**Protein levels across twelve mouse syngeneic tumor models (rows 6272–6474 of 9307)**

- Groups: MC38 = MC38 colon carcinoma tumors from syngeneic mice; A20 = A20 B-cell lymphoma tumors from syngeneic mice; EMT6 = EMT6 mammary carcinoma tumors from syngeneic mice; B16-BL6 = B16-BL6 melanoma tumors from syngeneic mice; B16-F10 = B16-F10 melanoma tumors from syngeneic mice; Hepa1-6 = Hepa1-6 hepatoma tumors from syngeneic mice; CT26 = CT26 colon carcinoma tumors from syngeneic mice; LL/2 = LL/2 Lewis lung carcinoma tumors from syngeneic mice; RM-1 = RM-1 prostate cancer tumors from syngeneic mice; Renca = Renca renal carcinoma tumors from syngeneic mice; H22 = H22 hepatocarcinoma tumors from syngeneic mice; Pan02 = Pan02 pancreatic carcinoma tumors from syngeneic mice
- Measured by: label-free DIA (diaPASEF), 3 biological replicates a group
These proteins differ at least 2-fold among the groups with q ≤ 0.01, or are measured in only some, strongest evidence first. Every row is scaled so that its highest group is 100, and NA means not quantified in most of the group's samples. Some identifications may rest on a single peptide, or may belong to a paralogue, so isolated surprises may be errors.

gene_name	accession	description	MC38	A20	EMT6	B16-BL6	B16-F10	Hepa1-6	CT26	LL/2	RM-1	Renca	H22	Pan02
Pygb	Q8CI94	Glycogen phosphorylase, brain form	50	39	66	41	38	100	49	60	43	51	69	59
Nucb2	P81117	Nucleobindin-2	54	74	100	40	57	59	90	59	82	99	57	85
Nlrx1	Q3TL44	NLR family member X1	39	48	88	43	72	92	74	77	35	81	54	100
Rab6a	P35279	Ras-related protein Rab-6A	96	41	64	65	100	63	53	53	54	45	41	61
Heatr6	Q6P1G0	HEAT repeat-containing protein 6	86	100	57	50	43	63	61	87	77	61	86	67
Ifi202	Q9R002	Interferon-activable protein 202	61	11	89	NA	NA	29	100	36	4	27	25	NA
Fgd6	Q69ZL1	FYVE, RhoGEF and PH domain-containing protein 6	30	58	62	30	34	92	48	45	100	57	69	48
Kctd2	Q8CEZ0	BTB/POZ domain-containing protein KCTD2	NA	19	32	100	75	19	11	14	18	44	NA	9
Chst3	O88199	Carbohydrate sulfotransferase 3	NA	100	11	NA	NA	NA	NA	NA	NA	NA	NA	NA
Glod4	Q9CPV4	Glyoxalase domain-containing protein 4	73	47	40	61	45	100	38	67	57	53	48	83
B3gat3	P58158	Galactosylgalactosylxylosylprotein 3-beta-glucuronosyltransferase 3	56	30	74	40	40	32	52	64	34	100	34	61
Stard3	Q61542	StAR-related lipid transfer protein 3	64	42	55	33	53	39	48	61	65	100	51	60
Gtse1	Q8R080	G2 and S phase-expressed protein 1	31	51	47	100	70	41	61	46	56	55	85	21
Atp5pb	Q9CQQ7	ATP synthase peripheral stalk subunit b, mitochondrial	37	60	38	79	100	30	52	39	36	41	36	35
Rsl24d1	Q99L28	Probable ribosome biogenesis protein RLP24	55	100	51	47	77	35	41	73	89	31	37	30
Nrip1	Q8CBD1	Nuclear receptor-interacting protein 1	NA	6	78	NA	NA	100	NA	32	43	25	37	NA
Rffl	Q6ZQM0	E3 ubiquitin-protein ligase rififylin	30	29	65	29	36	87	30	22	39	56	100	62
Trub1	Q8C0D0	Pseudouridylate synthase TRUB1	38	60	56	52	40	100	73	74	37	41	43	37
Bad	Q61337	Bcl2-associated agonist of cell death	27	53	38	46	23	62	91	100	81	91	49	77
Dnmt1	P13864	DNA (cytosine-5)-methyltransferase 1	66	100	39	51	58	36	46	64	55	58	78	38
Kxd1	Q80XH1	KxDL motif-containing protein 1	87	34	66	96	100	78	74	54	45	65	62	82
Cyc1	Q9D0M3	Cytochrome c1, heme protein, mitochondrial	24	41	35	60	100	22	49	30	32	37	32	27
Hnrnpul1	Q8VDM6	Heterogeneous nuclear ribonucleoprotein U-like protein 1	54	100	56	59	70	100	78	63	73	46	53	87
Map2k3	O09110	Dual specificity mitogen-activated protein kinase kinase 3	41	43	53	63	50	55	66	76	100	41	76	73
Napa	Q9DB05	Alpha-soluble NSF attachment protein	56	50	48	75	100	36	72	38	51	55	45	43
Rnf123	Q5XPI3	E3 ubiquitin-protein ligase RNF123	44	100	66	74	68	46	56	55	38	67	73	58
Dis3l2	Q8CI75	DIS3-like exonuclease 2	93	89	84	72	75	83	60	96	72	42	85	100
Gga1	Q8R0H9	ADP-ribosylation factor-binding protein GGA1	62	35	72	94	60	64	69	79	76	88	92	100
Mcmbp	Q8R3C0	Mini-chromosome maintenance complex-binding protein	100	100	53	56	45	87	78	71	84	57	97	60
Gpkow	Q56A08	G-patch domain and KOW motifs-containing protein	70	86	37	62	59	83	58	55	87	67	100	48
L1cam	P11627	Neural cell adhesion molecule L1	21	17	34	75	34	NA	18	100	NA	71	20	32
Atf2	P16951	Cyclic AMP-dependent transcription factor ATF-2	32	48	46	55	49	68	80	28	100	46	63	30
Dnajb9	Q9QYI6	DnaJ homolog subfamily B member 9	97	33	40	62	53	43	73	100	76	28	29	48
Hmox2	O70252	Heme oxygenase 2	100	99	58	71	78	37	53	79	50	70	56	59
P18525	P18525	Ig heavy chain V region 5-84	7	9	35	10	9	17	28	15	NA	48	100	38
Tubb2a	Q7TMM9	Tubulin beta-2A chain	34	36	100	34	47	84	44	46	44	80	71	86
Ptpn2	Q06180	Tyrosine-protein phosphatase non-receptor type 2	76	100	53	98	75	73	53	59	70	47	82	51
Map3k1	P53349	Mitogen-activated protein kinase kinase kinase 1	26	49	32	44	65	100	34	37	53	97	44	38
Ogfod3	Q9D136	2-oxoglutarate and iron-dependent oxygenase domain-containing protein 3	100	40	49	66	58	41	40	47	36	91	94	60
Eef1g	Q9D8N0	Elongation factor 1-gamma	80	42	87	45	39	67	50	54	48	48	100	67
Il4i1	O09046	L-amino-acid oxidase	6	100	21	NA	13	13	NA	20	12	NA	6	8
Arhgef7	Q9ES28	Rho guanine nucleotide exchange factor 7	71	40	79	55	54	100	58	89	94	62	75	82
Fbxo33	Q8VE08	F-box only protein 33	50	30	26	38	47	23	24	100	70	28	36	54
Arf6	P62331	ADP-ribosylation factor 6	41	63	58	44	42	76	56	100	49	61	50	66
Spryd4	Q91WK1	SPRY domain-containing protein 4	78	93	39	70	74	100	54	100	72	76	50	50
Tpcn2	Q8BWC0	Two pore channel protein 2	100	35	67	45	48	43	69	50	31	78	55	54
Btbd9	Q8C726	BTB/POZ domain-containing protein 9	80	56	76	54	100	39	58	79	63	48	29	51
Nectin2	P32507	Nectin-2	51	45	44	68	100	66	62	35	49	37	62	47
Hnmt	Q91VF2	Histamine N-methyltransferase	45	26	54	30	17	48	28	46	23	43	64	100
Q5EBG8	Q5EBG8	Uncharacterized protein C1orf50 homolog	44	49	75	52	28	80	28	32	35	49	100	61
Blvra	Q9CY64	Biliverdin reductase A	68	46	56	54	40	68	49	63	65	100	67	76
Ppp1r13b	Q62415	Apoptosis-stimulating of p53 protein 1	48	30	64	100	82	74	34	69	95	61	28	75
Eef1e1	Q9D1M4	Eukaryotic translation elongation factor 1 epsilon-1	42	62	74	51	39	87	70	54	55	35	100	35
Lamb3	Q61087	Laminin subunit beta-3	9	7	8	NA	24	100	7	12	8	5	11	22
Lap3	Q9CPY7	Cytosol aminopeptidase	66	85	64	53	41	100	89	82	68	50	76	59
Atp5mf	P56135	ATP synthase F(0) complex subunit f, mitochondrial	41	57	38	87	100	27	43	31	31	27	37	38
Tbck	Q8BM85	TBC domain-containing protein kinase-like protein	73	51	79	40	40	74	67	83	64	80	57	100
Agps	Q8C0I1	Alkyldihydroxyacetonephosphate synthase, peroxisomal	86	45	72	61	100	55	91	80	54	97	50	35
Ankle2	Q6P1H6	Ankyrin repeat and LEM domain-containing protein 2	45	90	46	62	73	46	94	48	100	50	55	48
Krit1	Q6S5J6	Krev interaction trapped protein 1	56	100	37	49	42	31	36	55	35	42	38	54
Tmpo	Q61029	Lamina-associated polypeptide 2, isoforms beta/delta/epsilon/gamma	50	67	45	59	91	28	100	75	67	61	44	48
Coq9	Q8K1Z0	Ubiquinone biosynthesis protein COQ9, mitochondrial	55	97	43	77	100	51	96	48	38	90	88	49
Rnf121	Q8R1Z9	E3 ubiquitin ligase Rnf121	64	52	47	63	100	43	51	35	50	72	39	49
Ift74	Q8BKE9	Intraflagellar transport protein 74 homolog	70	37	68	62	75	33	56	63	65	94	40	100
TCAIM	Q66JZ4	T-cell activation inhibitor, mitochondrial	69	58	35	63	73	42	42	100	41	36	67	31
Ascc3	E9PZJ8	Activating signal cointegrator 1 complex subunit 3	67	55	68	46	53	100	60	46	70	71	52	54
Smc2	Q8CG48	Structural maintenance of chromosomes protein 2	72	98	48	69	53	46	100	74	59	58	81	43
Ubtf	P25976	Nucleolar transcription factor 1	64	100	46	31	32	61	56	72	65	45	48	44
Rhot1	Q8BG51	Mitochondrial Rho GTPase 1	45	89	56	98	100	96	86	99	89	71	39	74
Znf865	Q3U3I9	Zinc finger protein 865	47	95	58	43	81	78	100	49	80	59	37	92
Zscan26	Q5RJ54	Zinc finger and SCAN domain-containing protein 26	54	41	45	41	51	91	59	66	100	41	26	44
Q9D9H8	Q9D9H8	Mitochondrial protein C2orf69 homolog	78	43	53	76	76	41	54	100	30	83	93	67
Arhgap29	Q8CGF1	Rho GTPase-activating protein 29	49	34	100	90	64	59	52	41	75	97	79	42
Mrps6	P58064	Small ribosomal subunit protein bS6m	91	86	41	81	96	74	90	80	82	100	55	46
Dtx2	Q8R3P2	Probable E3 ubiquitin-protein ligase DTX2	50	72	66	41	66	95	100	38	75	68	92	49
Rad54l2	Q99NG0	Helicase ARIP4	45	49	39	48	52	52	39	70	100	27	39	39
Acbd6	Q9D061	Acyl-CoA-binding domain-containing protein 6	51	44	49	47	39	38	60	56	41	76	100	57
Drap1	Q9D6N5	Dr1-associated corepressor	90	75	65	54	31	71	67	54	63	65	100	62
Gars1	Q9CZD3	Glycine--tRNA ligase	70	81	55	90	64	91	83	50	47	100	80	43
Osgep	Q8BWU5	tRNA N6-adenosine threonylcarbamoyltransferase	50	100	54	61	38	72	67	58	72	74	55	73
Casp9	Q8C3Q9	Caspase-9	47	67	67	37	30	57	61	75	50	100	42	50
Tram2	Q924Z5	Translocating chain-associated membrane protein 2	100	30	80	74	84	33	49	79	44	89	34	93
Prpf18	Q8BM39	Pre-mRNA-splicing factor 18	43	100	52	36	45	50	60	72	74	58	95	40
Cog2	Q921L5	Conserved oligomeric Golgi complex subunit 2	49	57	85	43	42	100	65	60	59	80	73	87
Sf1	Q64213	Splicing factor 1	39	100	58	47	52	89	62	61	85	40	70	64
Chmp5	Q9D7S9	Charged multivesicular body protein 5	56	39	58	43	69	49	54	43	83	100	94	27
Sdhaf4	Q8BTE0	Succinate dehydrogenase assembly factor 4, mitochondrial	40	69	24	72	67	19	NA	27	14	100	63	20
Eif2s3x	Q9Z0N1	Eukaryotic translation initiation factor 2 subunit 3, X-linked	40	66	93	65	41	100	50	78	59	59	82	57
Thg1l	Q9CY52	Probable tRNA(His) guanylyltransferase	42	92	64	48	40	51	61	35	53	58	100	98
Abcg1	Q64343	ATP-binding cassette sub-family G member 1	87	57	47	26	29	64	35	100	34	34	40	82
Dpcd	Q8BPA8	Protein DPCD	58	80	100	64	62	77	66	45	36	48	77	89
Gtf3c1	Q8K284	General transcription factor 3C polypeptide 1	51	100	67	64	92	59	66	69	81	40	48	69
Ptpa	P58389	Serine/threonine-protein phosphatase 2A activator	48	85	60	52	36	75	71	67	41	49	74	100
Cldnd1	Q9CQX5	Claudin domain-containing protein 1	46	39	54	81	98	44	100	48	53	42	70	43
Limk1	P53668	LIM domain kinase 1	49	34	86	33	24	71	100	53	34	51	71	59
Txnip	Q8BG60	Thioredoxin-interacting protein	60	88	28	33	37	89	66	100	69	48	34	64
Dhx29	Q6PGC1	ATP-dependent RNA helicase DHX29	99	84	75	72	60	57	89	100	47	75	95	89
Dnajc7	Q9QYI3	DnaJ homolog subfamily C member 7	100	96	56	97	80	54	49	60	71	45	96	47
Exosc4	Q921I9	Exosome complex component RRP41	69	100	47	39	47	63	64	64	68	45	70	48
Vps26c	O35075	Vacuolar protein sorting-associated protein 26C	77	42	54	69	47	67	61	55	45	100	57	82
Zc3h18	Q0P678	Zinc finger CCCH domain-containing protein 18	46	100	46	46	74	56	59	56	57	51	72	29
Brf1	Q8CFK2	Transcription factor IIIB 90 kDa subunit	65	100	49	81	84	50	58	49	53	61	32	76
Clp1	Q99LI9	Polyribonucleotide 5'-hydroxyl-kinase Clp1	59	100	41	38	53	73	49	55	62	59	61	50
Ubiad1	Q9DC60	UbiA prenyltransferase domain-containing protein 1	46	76	27	50	100	21	49	88	72	90	37	47
Pop5	Q9DB28	Ribonuclease P/MRP protein subunit POP5	51	61	35	49	50	64	63	65	64	41	100	33
Timm10	P62073	Mitochondrial import inner membrane translocase subunit Tim10	23	85	29	48	100	22	49	39	34	39	31	22
Cfap418	Q3UJP5	Cilia- and flagella-associated protein 418	86	65	100	52	39	84	72	64	52	37	93	89
Zc3h12c	Q5DTV4	Probable ribonuclease ZC3H12C	24	45	36	35	27	100	29	34	51	38	37	39
Tmem86a	Q9D8N3	Lysoplasmalogenase TMEM86A	83	44	34	38	81	17	42	55	17	20	NA	100
Polr1h	Q791N7	DNA-directed RNA polymerase I subunit RPA12	52	92	45	46	46	35	61	87	57	36	100	24
Txnl4b	Q8BUH1	Thioredoxin-like protein 4B	36	100	37	34	27	46	38	36	25	61	46	38
Ufsp2	Q99K23	Ufm1-specific protease 2	55	42	65	73	100	39	88	73	59	75	41	56
Tmem68	Q9D850	DGAT1/2-independent enzyme synthesizing storage lipids	81	57	30	74	77	51	49	100	58	32	51	46
Pik3c2a	Q61194	Phosphatidylinositol 4-phosphate 3-kinase C2 domain-containing subunit alpha	76	54	87	86	64	100	65	55	84	86	43	81
Tmem69	Q3KQJ0	Transmembrane protein 69	14	19	26	84	67	45	49	17	48	100	38	42
Cd163	Q2VLH6	Scavenger receptor cysteine-rich type 1 protein M130	13	9	100	19	20	24	26	28	43	40	97	47
Ola1	Q9CZ30	Obg-like ATPase 1	87	68	82	47	42	84	91	83	76	81	100	59
Tnn	Q80Z71	Tenascin-N	38	18	54	34	27	24	17	21	18	18	75	100
Cdc42se2	Q8BGH7	CDC42 small effector protein 2	39	36	42	100	69	18	60	19	60	64	47	45
Tufm	Q8BFR5	Elongation factor Tu, mitochondrial	92	95	44	75	84	100	65	62	60	40	56	56
Rb1cc1	Q9ESK9	RB1-inducible coiled-coil protein 1	81	71	53	45	46	100	62	60	78	98	87	78
Dnajc11	Q5U458	DnaJ homolog subfamily C member 11	65	100	36	49	55	60	75	63	45	67	47	35
Mib2	Q8R516	E3 ubiquitin-protein ligase MIB2	45	58	40	49	63	27	65	83	63	91	42	100
Baz2a	Q91YE5	Bromodomain adjacent to zinc finger domain protein 2A	58	100	47	84	78	63	37	72	91	55	75	47
Cd302	Q9DCG2	CD302 antigen	41	24	100	60	62	38	35	63	20	55	64	74
Bard1	O70445	BRCA1-associated RING domain protein 1	46	100	29	62	54	33	54	60	37	36	97	29
Pigs	Q6PD26	GPI-anchor transamidase component PIGS	46	42	45	52	100	32	57	53	67	84	40	41
Endou	Q3V188	Uridylate-specific endoribonuclease	NA	100	6	17	NA	NA	NA	NA	NA	NA	NA	24
Ezh1	P70351	Histone-lysine N-methyltransferase EZH1	100	68	47	28	39	77	58	75	71	84	47	44
Etf1	Q8BWY3	Eukaryotic peptide chain release factor subunit 1	96	100	89	63	41	64	77	71	73	92	94	71
Midn	Q3TPJ7	Midnolin	24	46	52	31	36	88	44	47	49	48	100	45
Sco1	Q5SUC9	Protein SCO1 homolog, mitochondrial	58	52	34	96	100	88	46	57	49	32	45	33
Pgp	Q8CHP8	Glycerol-3-phosphate phosphatase	46	44	42	66	34	60	50	66	43	100	65	42
Vcp	Q01853	Transitional endoplasmic reticulum ATPase	78	59	53	46	56	70	52	61	58	43	100	63
Lst1	O08843	Leukocyte-specific transcript 1 protein	39	100	72	NA	NA	NA	34	32	17	13	19	48
Tmem165	P52875	Putative divalent cation/proton antiporter TMEM165	63	56	57	64	100	45	64	60	60	42	32	49
Zscan21	Q07231	Zinc finger and SCAN domain-containing protein 21	34	49	34	66	74	100	47	30	45	52	55	36
Mal2	Q8BI08	Protein MAL2	NA	4	NA	NA	NA	100	NA	NA	NA	NA	NA	NA
Tgs1	Q923W1	Trimethylguanosine synthase	80	100	45	40	41	49	53	54	49	55	54	39
Aimp1	P31230	Aminoacyl tRNA synthase complex-interacting multifunctional protein 1	44	55	71	45	41	100	87	62	54	66	93	53
Grsf1	Q8C5Q4	G-rich sequence factor 1	71	100	56	92	98	60	84	78	86	63	41	42
Crybb1	Q9WVJ5	Beta-crystallin B1	4	NA	NA	NA	NA	NA	32	NA	NA	6	NA	100
Gak	Q99KY4	Cyclin-G-associated kinase	68	58	78	55	47	87	63	69	70	100	75	77
Srsf5	O35326	Serine/arginine-rich splicing factor 5	67	100	42	56	68	37	50	61	79	39	42	49
Snx25	Q3ZT31	Sorting nexin-25	37	50	38	68	100	23	47	47	33	40	24	35
Gmppb	Q8BTZ7	Mannose-1-phosphate guanylyltransferase catalytic subunit beta	70	52	82	59	35	96	59	64	53	72	81	100
Reep4	Q8K072	Receptor expression-enhancing protein 4	57	100	51	62	92	34	45	61	67	38	54	45
Chp1	P61022	Calcineurin B homologous protein 1	40	27	59	51	55	30	56	45	50	73	100	39
Tlk1	Q8C0V0	Serine/threonine-protein kinase tousled-like 1	43	100	37	48	61	52	59	61	57	56	35	40
Auh	Q9JLZ3	Methylglutaconyl-CoA hydratase, mitochondrial	38	33	47	39	51	61	100	69	56	75	51	50
Znf277	E9Q6D6	Zinc finger protein 277	100	59	70	37	42	43	49	98	65	67	59	82
Polb	Q8K409	DNA polymerase beta	55	100	54	60	62	62	39	46	48	60	44	48
Taf1	Q80UV9	Transcription initiation factor TFIID subunit 1	55	100	50	47	61	59	86	66	62	39	53	47
Abracl	Q4KML4	Costars family protein ABRACL	64	47	89	38	34	100	37	53	66	63	85	100
Cct7	P80313	T-complex protein 1 subunit eta	51	62	66	48	46	53	50	42	47	43	100	46
Maco1	Q7TQE6	Macoilin	36	38	48	74	100	62	69	39	72	62	78	54
Map3k19	E9Q3S4	Mitogen-activated protein kinase kinase kinase 19	100	53	60	5	NA	15	27	30	35	36	25	39
St7l	Q8K4P7	Suppressor of tumorigenicity 7 protein-like	49	31	49	23	32	37	78	27	100	35	40	58
Dlg1	Q811D0	Disks large homolog 1	49	60	71	58	53	100	48	48	73	72	45	80
Gprc5b	Q923Z0	G-protein coupled receptor family C group 5 member B	75	20	59	100	48	67	38	22	84	19	51	90
Uqcrb	Q9D855	Cytochrome b-c1 complex subunit 7	41	46	37	75	100	33	68	40	41	46	55	40
Zftraf1	P0DW87	Zinc finger TRAF-type-containing protein 1	31	41	68	78	57	65	51	60	79	80	56	100
Cenps	Q9D084	Centromere protein S	26	100	25	27	27	25	44	38	23	29	45	24
Ap3b1	Q9Z1T1	AP-3 complex subunit beta-1	81	47	73	92	75	70	50	66	49	100	57	78
Prpf4	Q9DAW6	U4/U6 small nuclear ribonucleoprotein Prp4	61	100	42	57	53	75	74	76	83	55	75	47
Stbd1	Q8C7E7	Starch-binding domain-containing protein 1	100	NA	53	NA	24	46	17	20	13	8	32	47
Chordc1	Q9D1P4	Cysteine and histidine-rich domain-containing protein 1	72	100	66	54	35	61	62	66	75	62	69	76
Pbx2	O35984	Pre-B-cell leukemia transcription factor 2	66	57	43	42	35	55	50	47	86	34	54	100
Narf	Q9CYQ7	Nuclear prelamin A recognition factor	62	71	43	51	53	100	32	30	51	35	59	47
Hmg20a	Q9DC33	High mobility group protein 20A	41	73	59	67	100	84	65	69	100	39	53	66
Arih1	Q9Z1K5	E3 ubiquitin-protein ligase ARIH1	82	64	74	56	36	75	76	72	72	54	100	94
Ywhab	Q9CQV8	14-3-3 protein beta/alpha	83	63	87	51	43	100	70	66	84	99	91	84
Ddx31	Q6NZQ2	ATP-dependent DNA helicase DDX31	76	100	52	35	49	64	79	85	57	58	54	50
Cmtr2	Q8BWQ4	Cap-specific mRNA (nucleoside-2'-O-)-methyltransferase 2	91	66	43	44	56	100	76	70	63	54	86	34
Arid5b	Q8BM75	AT-rich interactive domain-containing protein 5B	49	29	65	44	46	90	62	44	76	82	63	100
Gnb3	Q61011	Guanine nucleotide-binding protein G(I)/G(S)/G(T) subunit beta-3	86	83	68	20	15	40	100	69	68	45	65	77
Tomm22	Q9CPQ3	Mitochondrial import receptor subunit TOM22 homolog	40	76	35	60	100	40	76	37	47	37	42	31
Ikbkb	O88351	Inhibitor of nuclear factor kappa-B kinase subunit beta	66	83	76	55	57	86	49	56	57	100	43	71
Pmvk	Q9D1G2	Phosphomevalonate kinase	52	85	57	100	49	64	44	80	72	26	71	46
Yes1	Q04736	Tyrosine-protein kinase Yes	100	44	85	77	100	84	77	67	62	56	66	70
Mink1	Q9JM52	Misshapen-like kinase 1	47	84	64	48	66	94	35	43	100	52	67	59
Rbm17	Q8JZX4	Splicing factor 45	40	62	42	67	100	55	51	49	81	47	50	36
Rnf128	Q9D304	E3 ubiquitin-protein ligase RNF128	29	NA	NA	27	18	29	NA	NA	19	26	100	NA
Usp24	B1AY13	Ubiquitin carboxyl-terminal hydrolase 24	80	93	100	73	67	67	44	78	51	88	64	59
Fam135a	Q6NS59	Protein FAM135A	64	53	38	94	77	100	40	60	28	90	NA	53
Clta	O08585	Clathrin light chain A	100	35	60	83	71	40	29	62	58	77	46	63
Prss8	Q9ESD1	Prostasin	NA	NA	100	NA	NA	NA	NA	NA	NA	NA	8	NA
Pnpla5	Q32LZ8	Patatin-like phospholipase domain-containing protein 5	NA	35	100	35	24	NA	NA	80	88	NA	NA	83
Mtch1	Q791T5	Mitochondrial carrier homolog 1	44	46	77	81	84	53	73	100	73	89	36	87
Flad1	Q8R123	FAD synthase	44	85	62	63	73	68	74	75	100	92	45	59
Rprd1b	Q9CSU0	Regulation of nuclear pre-mRNA domain-containing protein 1B	45	81	47	41	45	69	87	67	100	78	54	51
Msantd2	Q6NZR2	Myb/SANT-like DNA-binding domain-containing protein 2	93	49	66	45	49	72	80	100	62	35	65	91
Nckipsd	Q9ESJ4	NCK-interacting protein with SH3 domain	96	73	60	67	53	56	56	96	42	79	54	100
Spag5	Q7TME2	Sperm-associated antigen 5	100	55	39	58	67	31	81	66	52	56	87	39
U2surp	Q6NV83	U2 snRNP-associated SURP motif-containing protein	53	87	45	76	100	52	51	57	81	52	45	44
Xrn1	P97789	5'-3' exoribonuclease 1	93	68	78	49	56	98	89	100	94	66	76	98
Abca4	O35600	Retinal-specific phospholipid-transporting ATPase ABCA4	68	NA	100	18	14	45	45	33	92	17	12	22
Eeig2	Q8BQS4	EEIG family member 2	31	20	100	42	30	48	46	44	95	42	34	42
Mrpl35	Q9CQL6	Large ribosomal subunit protein bL35m	63	61	30	88	100	41	57	63	65	52	29	43
Mrps34	Q9JIK9	Small ribosomal subunit protein mS34	78	80	36	77	100	65	80	64	74	81	48	39
Tspan31	Q9CQ88	Tetraspanin-31	67	35	96	100	64	66	93	81	60	53	42	72
Tmem107	Q9CPV0	Transmembrane protein 107	39	56	35	68	100	NA	95	46	23	43	NA	63
Slc49a4	Q8BFQ6	Solute carrier family 49 member 4	100	61	46	48	73	25	44	56	31	74	52	82